**Polar metabolites in human stool from people with Crohn's disease, ulcerative colitis or no IBD (HILIC, positive mode)**

Stool from adults with Crohn's disease, ulcerative colitis or no inflammatory bowel disease was profiled by untargeted hydrophilic-interaction LC-MS in positive ion mode. Samples came from a US gastroenterology clinic cohort and a Dutch validation cohort collected at home and frozen. Fecal metabolites mix host, dietary and microbial products, so shifts can reflect inflammation, altered gut bacteria or both.

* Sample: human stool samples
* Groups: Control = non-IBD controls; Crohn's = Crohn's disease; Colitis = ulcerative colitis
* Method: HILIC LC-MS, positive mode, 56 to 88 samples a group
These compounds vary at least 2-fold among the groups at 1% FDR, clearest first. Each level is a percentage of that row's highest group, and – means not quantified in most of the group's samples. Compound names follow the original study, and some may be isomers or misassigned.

metabolite,Control,Crohn's,Colitis
Urobilin,100,<1,8
Taurine,3,100,55
Creatinine,2,100,42
N-Acetylputrescine,6,100,25
CAR 16:0,11,100,38
Linoleoyl ethanolamide,18,100,28
N-Acetylglutamic acid,100,24,24
Creatine,15,82,100
CAR 18:1,27,100,37
2-Hydroxyphenethylamine,25,100,38
ADMA,35,100,40
Pyridoxamine,100,43,40
Putrescine,35,100,44
Phytosphingosine,41,100,54
N-Acetylarginine,100,45,41

Urobilin, a bilirubin breakdown product formed by gut bacteria, is highest in non-IBD stool and much lower in both disease groups, lowest in Crohn's disease. Taurine, creatinine, N-acetylputrescine and long-chain acylcarnitines all peak in Crohn's disease, with ulcerative colitis usually intermediate. Diet and medication were not controlled and may contribute.